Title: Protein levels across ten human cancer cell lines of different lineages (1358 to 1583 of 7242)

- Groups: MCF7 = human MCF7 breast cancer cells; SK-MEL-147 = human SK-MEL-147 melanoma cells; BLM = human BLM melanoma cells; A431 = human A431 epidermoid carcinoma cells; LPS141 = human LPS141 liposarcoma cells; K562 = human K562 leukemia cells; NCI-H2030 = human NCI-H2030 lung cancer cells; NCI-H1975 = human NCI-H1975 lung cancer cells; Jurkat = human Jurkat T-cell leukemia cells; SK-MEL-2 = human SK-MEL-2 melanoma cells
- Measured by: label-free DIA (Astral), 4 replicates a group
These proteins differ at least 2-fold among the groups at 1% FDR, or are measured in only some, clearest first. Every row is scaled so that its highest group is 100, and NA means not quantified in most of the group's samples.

Gene name,Description,MCF7,SK-MEL-147,BLM,A431,LPS141,K562,NCI-H2030,NCI-H1975,Jurkat,SK-MEL-2
CC2D1A,Coiled-coil and C2 domain-containing protein 1A,90,43,29,100,33,37,33,49,56,70
DPM3,Dolichol-phosphate mannosyltransferase subunit 3,50,100,27,21,23,38,36,35,17,51
ZNF185,Zinc finger protein 185,100,85,NA,94,65,NA,5,18,4,NA
PEX11B,Peroxisomal membrane protein 11B,100,40,35,32,24,28,31,55,60,24
PCBD1,Pterin-4-alpha-carbinolamine dehydratase,61,25,37,52,15,24,100,14,10,16
MCM10,Protein MCM10 homolog,14,42,48,24,29,43,100,19,33,25
ABCD4,Lysosomal cobalamin transporter ABCD4,26,24,24,100,25,10,38,15,35,47
MTCH2,Mitochondrial carrier homolog 2,64,51,53,68,29,100,31,76,35,69
DNAJB4,DnaJ homolog subfamily B member 4,18,26,35,23,100,37,74,51,11,12
TARS1,"Threonine--tRNA ligase 1, cytoplasmic",38,81,51,100,42,78,76,94,58,27
SERPINE1,Plasminogen activator inhibitor 1,NA,63,100,11,100,NA,NA,10,NA,NA
IDH1,Isocitrate dehydrogenase [NADP] cytoplasmic,75,51,48,70,35,63,100,36,25,64
NMT2,Glycylpeptide N-tetradecanoyltransferase 2,28,27,58,15,27,29,77,100,27,21
GART,Trifunctional purine biosynthetic protein adenosine-3,26,66,44,56,42,100,67,32,52,54
RIOX2,Ribosomal oxygenase 2,18,54,100,82,44,24,29,57,69,50
MPP7,MAGUK p55 subfamily member 7,100,NA,NA,14,13,NA,5,11,8,NA
ARFGEF3,Brefeldin A-inhibited guanine nucleotide-exchange protein 3,100,29,9,55,26,28,38,NA,NA,NA
SPAG5,Sperm-associated antigen 5,19,30,77,53,53,75,60,100,58,28
DMAC2L,"ATP synthase subunit s, mitochondrial",50,27,50,16,33,35,100,66,24,39
SLC25A24,Mitochondrial adenyl nucleotide antiporter SLC25A24,100,34,52,76,62,31,36,33,16,51
RBM6,RNA-binding protein 6,23,100,89,52,81,88,40,78,76,93
CEP43,Centrosomal protein 43,37,16,64,79,39,100,35,82,61,47
TRAFD1,TRAF-type zinc finger domain-containing protein 1,71,41,32,55,29,100,35,74,29,21
FASTKD5,"FAST kinase domain-containing protein 5, mitochondrial",35,67,39,43,28,52,22,68,39,100
THEM4,Acyl-coenzyme A thioesterase THEM4,39,25,38,30,7,100,64,30,NA,99
COG2,Conserved oligomeric Golgi complex subunit 2,100,50,33,44,42,38,33,21,41,30
DDAH1,"N(G),N(G)-dimethylarginine dimethylaminohydrolase 1",17,38,100,96,40,NA,34,30,NA,41
MTAP,S-methyl-5'-thioadenosine phosphorylase,NA,47,24,72,30,NA,30,23,NA,100
DYNC1H1,Cytoplasmic dynein 1 heavy chain 1,52,67,77,30,64,33,100,56,32,58
P3H2,Prolyl 3-hydroxylase 2,NA,NA,21,15,99,NA,68,100,NA,NA
HSDL1,Inactive hydroxysteroid dehydrogenase-like protein 1,68,28,29,25,45,68,61,51,100,61
PPP6R3,Serine/threonine-protein phosphatase 6 regulatory subunit 3,63,45,57,42,55,36,26,100,34,36
TTK,Dual specificity protein kinase TTK,24,38,100,69,29,46,59,58,39,41
PIK3CD,"Phosphatidylinositol 4,5-bisphosphate 3-kinase catalytic subunit delta isoform",NA,30,34,NA,37,11,21,NA,100,50
GPATCH4,G patch domain-containing protein 4,26,82,100,42,45,44,54,47,28,53
MLPH,Melanophilin,100,19,20,NA,8,NA,NA,8,NA,23
ALDH1L2,Mitochondrial 10-formyltetrahydrofolate dehydrogenase,NA,11,55,7,69,100,NA,10,NA,NA
SNX24,Sorting nexin-24,54,69,75,28,54,5,38,41,8,100
ARL3,ADP-ribosylation factor-like protein 3,100,32,37,55,36,24,60,51,34,28
CRIPT,Cysteine-rich PDZ-binding protein,29,81,100,27,57,15,46,36,15,75
REL,Proto-oncogene c-Rel,53,25,17,82,42,49,93,28,100,24
LPIN1,Phosphatidate phosphatase LPIN1,15,100,61,18,16,11,43,39,25,30
UNC93B1,Protein unc-93 homolog B1,40,39,21,76,43,10,16,100,23,20
PIP4K2A,Phosphatidylinositol 5-phosphate 4-kinase type-2 alpha,36,40,37,22,46,100,18,41,89,74
ARHGAP5,Rho GTPase-activating protein 5,55,43,30,25,53,22,39,100,25,74
ZNHIT6,Box C/D snoRNA protein 1,14,100,53,32,40,22,46,14,30,43
CDC42EP4,Cdc42 effector protein 4,54,33,32,59,100,15,16,44,NA,24
YARS1,"Tyrosine--tRNA ligase, cytoplasmic",32,39,45,48,100,98,30,34,51,32
AARS2,"Alanine--tRNA ligase, mitochondrial",35,47,29,84,41,100,41,37,70,81
CEP250,Centrosome-associated protein CEP250,20,56,100,24,19,35,48,61,54,39
EXTL2,Exostosin-like 2,NA,25,42,100,51,6,28,21,24,64
SLC30A1,Proton-coupled zinc antiporter SLC30A1,36,20,64,39,61,27,19,100,16,83
STX6,Syntaxin-6,100,20,37,53,20,26,34,37,19,75
ADGRG6,Adhesion G-protein coupled receptor G6,41,NA,NA,9,7,NA,100,14,NA,44
CXADR,Coxsackievirus and adenovirus receptor,NA,10,5,11,15,NA,100,22,5,31
RAP1GDS1,Rap1 GTPase-GDP dissociation stimulator 1,42,54,78,23,45,21,18,50,100,53
PSAP,Prosaposin,34,43,46,25,26,32,39,27,22,100
RIN1,Ras and Rab interactor 1,12,100,62,53,55,NA,79,51,NA,62
GFPT2,Glutamine--fructose-6-phosphate aminotransferase [isomerizing] 2,NA,13,39,NA,100,NA,NA,82,NA,20
GLT8D1,Glycosyltransferase 8 domain-containing protein 1,76,100,35,49,67,11,51,95,52,32
C11orf54,Ester hydrolase C11orf54,11,16,28,18,24,100,65,65,54,27
BLMH,Bleomycin hydrolase,20,36,36,65,70,100,33,67,64,39
TOR1AIP2,Torsin-1A-interacting protein 2,52,37,64,65,48,37,50,62,21,100
CALU,Calumenin,31,27,47,36,50,48,42,54,11,100
ISOC2,Isochorismatase domain-containing protein 2,100,26,11,35,26,76,27,67,42,35
TBC1D4,TBC1 domain family member 4,22,48,69,NA,82,43,15,71,100,65
CANX,Calnexin,100,66,78,98,79,88,57,51,21,97
TRIOBP,TRIO and F-actin-binding protein,60,85,39,65,100,15,77,33,27,35
PXDN,Peroxidasin homolog,24,32,79,NA,100,NA,7,NA,15,NA
MCC,Colorectal mutant cancer protein,12,37,NA,47,30,NA,9,11,NA,100
FADD,FAS-associated death domain protein,22,29,26,100,41,18,15,49,21,62
VARS1,Valine--tRNA ligase,46,77,29,36,57,100,98,64,48,79
H2BC1/H2BK1/H2BC26/…,Histone H2B type 1-A,25,65,19,35,26,100,22,37,38,11
MRI1,Methylthioribose-1-phosphate isomerase,77,53,26,60,62,100,76,59,47,50
ZGPAT,Zinc finger CCCH-type with G patch domain-containing protein,100,83,47,22,59,29,81,73,98,68
GLCE,D-glucuronyl C5-epimerase,42,19,19,51,100,18,24,35,13,30
POLE4,DNA polymerase epsilon subunit 4,100,46,28,35,6,17,25,46,14,36
CYB561,Transmembrane ascorbate-dependent reductase CYB561,100,NA,NA,14,NA,3,NA,5,NA,NA
MAVS,Mitochondrial antiviral-signaling protein,100,34,23,31,18,31,23,84,23,36
RCHY1,RING finger and CHY zinc finger domain-containing protein 1,17,28,50,22,29,67,17,18,94,100
BRI3BP,BRI3-binding protein,100,35,49,36,29,16,30,30,85,42
IDE,Insulin-degrading enzyme,100,57,22,58,72,63,88,68,28,53
TUBE1,Tubulin epsilon chain,NA,NA,9,31,30,50,29,18,100,24
XPO5,Exportin-5,46,29,37,100,36,61,48,39,50,48
TAOK3,Serine/threonine-protein kinase TAO3,100,23,66,57,37,95,27,42,100,65
NBEAL2,Neurobeachin-like protein 2,91,27,22,33,20,84,32,NA,100,53
TAX1BP1,Tax1-binding protein 1,34,21,36,100,45,41,43,55,47,89
PROSER2,Proline and serine-rich protein 2,58,13,NA,100,16,19,14,41,NA,14
GSDMD,Gasdermin-D,NA,70,23,100,80,5,NA,37,45,60
CYFIP2,Cytoplasmic FMR1-interacting protein 2,22,29,NA,NA,18,11,8,NA,100,15
TOM1L2,TOM1-like protein 2,100,12,25,19,31,NA,28,62,NA,19
GIT2,ARF GTPase-activating protein GIT2,22,68,53,46,72,29,38,40,100,33
NCAPD2,Condensin complex subunit 1,30,58,100,60,75,43,67,58,55,53
SPTLC2,Serine palmitoyltransferase 2,80,67,49,100,46,28,58,81,27,32
IDI1,Isopentenyl-diphosphate Delta-isomerase 1,90,100,74,51,35,57,57,22,86,61
KNSTRN,Small kinetochore-associated protein,22,60,73,60,65,70,43,100,64,27
HEMGN,Hemogen,NA,NA,NA,NA,NA,100,NA,NA,2,NA
SUB1,Activated RNA polymerase II transcriptional coactivator p15,54,61,54,89,35,84,100,67,78,27
SIL1,Nucleotide exchange factor SIL1,100,27,47,65,61,21,38,52,21,68
HELZ2,3'-5' exoribonuclease HELZ2,100,56,50,57,32,16,99,56,NA,39
VMA12,Vacuolar ATPase assembly protein VMA12,100,28,23,40,19,31,67,35,51,46
MGAT2,"Alpha-1,6-mannosyl-glycoprotein 2-beta-N-acetylglucosaminyltransferase",58,56,44,13,56,44,77,100,42,46
TBC1D10A,TBC1 domain family member 10A,100,27,17,34,39,29,32,67,100,35
FAM162A,Protein FAM162A,88,34,52,63,30,74,44,100,56,16
EPHX2,Bifunctional epoxide hydrolase 2,9,NA,NA,77,NA,73,28,9,100,NA
TTC28,Tetratricopeptide repeat protein 28,11,NA,30,NA,28,16,100,27,13,NA
TBCC,Tubulin-specific chaperone C,71,47,30,100,47,59,48,47,22,38
SPTBN1,"Spectrin beta chain, non-erythrocytic 1",29,38,38,52,89,27,81,76,100,87
GALC,Galactocerebrosidase,100,NA,NA,NA,5,15,NA,22,NA,17
CRK,Adapter molecule crk,100,75,85,43,77,38,75,94,20,71
PYROXD1,Pyridine nucleotide-disulfide oxidoreductase domain-containing protein 1,14,38,100,20,68,26,16,25,38,29
FRMD4A,FERM domain-containing protein 4A,NA,100,27,24,39,NA,13,13,24,78
GDI1,Rab GDP dissociation inhibitor alpha,100,56,61,25,74,38,49,45,43,49
ADD1,Alpha-adducin,39,83,24,65,80,100,71,47,77,68
PEX1,Peroxisomal ATPase PEX1,44,17,40,89,32,100,69,40,87,69
CAMK2D,Calcium/calmodulin-dependent protein kinase type II subunit delta,50,100,28,13,60,NA,50,70,17,61
ALAD,Delta-aminolevulinic acid dehydratase,88,47,36,20,35,23,49,70,48,100
TBC1D13,TBC1 domain family member 13,30,89,100,24,56,67,50,94,51,63
CTTNBP2NL,CTTNBP2 N-terminal-like protein,31,57,54,90,100,7,36,28,13,65
DYNLT1,Dynein light chain Tctex-type 1,26,42,48,36,56,41,100,29,19,16
NAP1L5,Nucleosome assembly protein 1-like 5,NA,100,72,NA,38,57,18,16,66,41
MRM1,"rRNA methyltransferase 1, mitochondrial",36,31,25,63,21,100,74,31,77,89
GRPEL2,"GrpE protein homolog 2, mitochondrial",29,64,76,56,40,73,36,21,21,100
BCL9L,B-cell CLL/lymphoma 9-like protein,100,36,55,40,28,15,52,66,NA,32
SRP68,Signal recognition particle subunit SRP68,100,61,59,88,90,25,55,54,96,76
LSR,Lipolysis-stimulated lipoprotein receptor,34,NA,NA,100,24,25,42,15,NA,23
TUBB6,Tubulin beta-6 chain,15,49,91,46,100,27,21,50,40,22
CDC42BPA,Serine/threonine-protein kinase MRCK alpha,27,25,43,29,69,100,26,42,31,50
UROD,Uroporphyrinogen decarboxylase,10,40,38,29,26,100,42,28,22,28
ZFP36L1,mRNA decay activator protein ZFP36L1,9,18,26,100,27,7,18,30,8,10
GHDC,GH3 domain-containing protein,NA,35,9,80,22,94,86,82,56,100
TWF2,Twinfilin-2,32,100,56,25,69,58,74,26,85,71
GPRIN1,G protein-regulated inducer of neurite outgrowth 1,40,85,53,51,43,25,100,53,13,37
LSM14B,Protein LSM14 homolog B,100,29,28,36,22,42,34,46,24,21
RECQL5,ATP-dependent DNA helicase Q5,100,16,34,70,61,68,45,31,64,52
GSTO1,Glutathione S-transferase omega-1,21,26,28,46,28,45,35,35,26,100
UCK2,Uridine-cytidine kinase 2,17,100,93,40,35,27,36,64,58,47
HSD17B8,(3R)-3-hydroxyacyl-CoA dehydrogenase,75,21,NA,21,NA,100,49,16,65,17
CTIF,CBP80/20-dependent translation initiation factor,14,71,88,23,100,30,48,85,35,30
DIPK2A,Divergent protein kinase domain 2A,100,19,18,22,23,10,23,20,19,19
SHMT1,"Serine hydroxymethyltransferase, cytosolic",100,22,16,51,28,26,48,94,66,55
EP300,Histone acetyltransferase p300,40,36,30,19,36,32,46,45,46,100
APEX1,DNA repair nuclease/redox regulator APEX1,33,25,26,15,31,17,100,30,22,53
SACS,Sacsin,NA,100,46,NA,43,28,16,53,60,23
DERL1,Derlin-1,100,20,28,46,55,21,38,32,23,22
PCTP,Phosphatidylcholine transfer protein,77,24,15,52,100,72,23,47,30,54
PHLDB1,Pleckstrin homology-like domain family B member 1,17,75,54,45,70,40,100,84,NA,80
RAP2B,Ras-related protein Rap-2b,74,56,32,100,75,90,18,64,22,44
ULK3,Serine/threonine-protein kinase ULK3,100,87,18,31,66,46,61,15,79,79
GGH,Gamma-glutamyl hydrolase,35,44,37,32,100,43,67,17,51,93
TTC38,Tetratricopeptide repeat protein 38,19,100,67,69,73,60,59,36,NA,54
CDK5RAP1,Mitochondrial tRNA methylthiotransferase CDK5RAP1,35,59,96,86,55,49,74,56,20,100
RLBP1,Retinaldehyde-binding protein 1,NA,5,NA,NA,NA,NA,NA,NA,NA,100
SLC4A2,Anion exchange protein 2,59,25,55,18,25,24,100,31,30,44
EVPL,Envoplakin,100,NA,NA,47,NA,NA,12,12,NA,NA
TSEN15,tRNA-splicing endonuclease subunit Sen15,7,29,40,23,42,100,26,18,18,28
CCDC47,PAT complex subunit CCDC47,100,38,47,57,64,65,29,41,37,55
ZNF687,Zinc finger protein 687,100,49,30,41,28,66,30,51,22,58
AURKA,Aurora kinase A,31,28,71,27,39,44,100,41,24,39
AGPAT1,1-acyl-sn-glycerol-3-phosphate acyltransferase alpha,33,51,26,17,46,100,80,45,38,91
SLC25A17,Peroxisomal membrane protein PMP34,28,36,24,37,26,35,74,44,67,100
ACSL1,Long-chain-fatty-acid--CoA ligase 1,73,63,61,44,49,66,31,32,24,100
KLC1,Kinesin light chain 1,100,83,82,30,71,38,87,42,38,63
GSTK1,Glutathione S-transferase kappa 1,84,39,28,87,25,70,63,80,59,100
ISCA2,"Iron-sulfur cluster assembly 2 homolog, mitochondrial",58,26,38,100,26,21,52,35,35,23
RAD51AP1,RAD51-associated protein 1,13,49,41,34,100,NA,15,28,35,30
XPR1,Solute carrier family 53 member 1,18,12,16,27,25,100,26,26,14,22
SCD,Stearoyl-CoA desaturase,100,53,49,82,25,14,44,32,29,23
ANK1,Ankyrin-1,NA,NA,7,NA,NA,100,NA,10,NA,NA
OGFOD1,Prolyl 3-hydroxylase OGFOD1,21,100,82,39,44,40,79,57,59,59
CCDC88A,Girdin,NA,20,36,35,81,80,100,64,47,59
B2M,Beta-2-microglobulin,9,63,25,97,100,6,71,81,27,48
DHX57,Putative ATP-dependent RNA helicase DHX57,32,42,44,44,34,22,100,40,21,39
PCYT2,Ethanolamine-phosphate cytidylyltransferase,71,37,31,48,31,100,56,26,75,36
FOSL2,Fos-related antigen 2,18,100,76,41,52,NA,55,52,NA,14
ARL6IP5,PRA1 family protein 3,52,90,26,33,59,24,63,98,63,100
MTF2,Metal-response element-binding transcription factor 2,21,37,27,100,34,74,27,22,85,23
DOP1B,Protein DOP1B,100,23,41,34,14,NA,18,18,38,18
HDAC4,Histone deacetylase 4,NA,11,32,18,30,16,48,28,100,32
POLB,DNA polymerase beta,24,77,25,72,75,97,49,26,86,100
GSDME,Gasdermin-E,NA,100,29,82,48,NA,NA,NA,18,56
EOGT,EGF domain-specific O-linked N-acetylglucosamine transferase,18,67,28,31,100,20,82,62,NA,77
PTPN2,Tyrosine-protein phosphatase non-receptor type 2,41,27,53,71,56,38,43,34,100,37
FRYL,Protein furry homolog-like,53,58,100,59,61,25,87,77,31,68
ECT2,Protein ECT2,32,42,95,69,48,24,100,45,47,47
DPY19L1,Protein C-mannosyl-transferase DPY19L1,17,22,54,30,69,25,30,100,21,97
FKBP8,Peptidyl-prolyl cis-trans isomerase FKBP8,70,43,27,64,50,69,100,64,68,30
SARM1,NAD(+) hydrolase SARM1,NA,70,100,NA,18,NA,14,15,26,43
TCIRG1,V-type proton ATPase 116 kDa subunit a 3,23,73,39,50,77,21,11,100,NA,39
NLRP2,"NACHT, LRR and PYD domains-containing protein 2",NA,NA,NA,100,NA,8,NA,NA,NA,25
LGALS8,Galectin-8,89,51,38,84,96,100,28,49,75,14
RBM28,RNA-binding protein 28,39,36,46,46,29,100,46,42,65,61
CYTH1,Cytohesin-1,18,14,12,34,28,16,100,10,63,46
CCDC85C,Coiled-coil domain-containing protein 85C,100,23,47,34,56,19,32,47,31,15
SH3BGRL,Adapter SH3BGRL,100,35,16,8,28,20,18,20,44,37
SEMA7A,Semaphorin-7A,NA,100,16,NA,24,6,NA,9,10,5
MAPT,Microtubule-associated protein tau,100,NA,NA,NA,6,NA,15,16,55,NA
SNX9,Sorting nexin-9,24,24,32,47,34,100,56,34,38,69
ATP2A3,Sarcoplasmic/endoplasmic reticulum calcium ATPase 3,100,NA,NA,NA,NA,48,NA,NA,8,NA
GBP2,Guanylate-binding protein 2,9,11,16,60,58,NA,NA,100,NA,14
CHAF1B,Chromatin assembly factor 1 subunit B,27,59,55,55,72,75,51,50,100,59
DAAM1,Disheveled-associated activator of morphogenesis 1,100,23,14,NA,30,10,23,47,46,67
ACADSB,"Short/branched chain specific acyl-CoA dehydrogenase, mitochondrial",81,32,35,68,31,24,35,96,34,100
WDR76,WD repeat-containing protein 76,17,36,43,40,100,67,51,26,67,40
DAPK3,Death-associated protein kinase 3,23,24,67,54,100,20,30,48,18,36
GMIP,GEM-interacting protein,97,27,13,41,31,49,30,48,100,25
ATP6AP1,V-type proton ATPase subunit S1,100,41,43,60,45,23,42,40,40,80
SLC27A2,Long-chain fatty acid transport protein 2,76,NA,NA,NA,NA,100,8,NA,63,NA
SACM1L,Phosphatidylinositol-3-phosphatase SAC1,27,39,79,37,67,100,42,56,46,73
THYN1,Thymocyte nuclear protein 1,20,38,24,25,25,78,38,34,100,36
TOP3A,DNA topoisomerase 3-alpha,52,80,88,22,59,65,66,87,100,80
CENPB,Major centromere autoantigen B,100,91,83,69,69,49,25,70,42,65
SARS1,"Serine--tRNA ligase, cytoplasmic",45,28,50,87,100,93,32,44,59,52
PTGES2,Prostaglandin E synthase 2,95,57,72,33,41,68,53,100,23,53
LPCAT2,Lysophosphatidylcholine acyltransferase 2,NA,100,24,31,NA,33,10,31,NA,69
CASP8,Caspase-8,19,39,79,NA,47,42,100,60,46,53
GNPTAB,N-acetylglucosamine-1-phosphotransferase subunits alpha/beta,39,21,18,26,NA,9,32,15,20,100
PTRHD1,Putative peptidyl-tRNA hydrolase PTRHD1,40,35,39,37,49,38,100,52,16,34
SIPA1,Signal-induced proliferation-associated protein 1,NA,25,35,36,37,81,100,24,43,40
SLC12A4,Solute carrier family 12 member 4,17,100,57,25,74,24,31,51,24,42
TSC22D4,TSC22 domain family protein 4,73,17,25,42,21,100,30,45,30,32
CDC45,Cell division control protein 45 homolog,25,27,35,22,41,100,42,20,54,58
GCN1,Stalled ribosome sensor GCN1,100,63,63,72,53,78,57,56,32,92
QTRT1,Queuine tRNA-ribosyltransferase catalytic subunit 1,28,68,28,53,42,47,37,100,49,36
USP9X,Ubiquitin carboxyl-terminal hydrolase 9X,51,42,36,69,31,47,37,100,34,52
POLR1G,DNA-directed RNA polymerase I subunit RPA34,26,61,100,39,35,55,39,25,49,42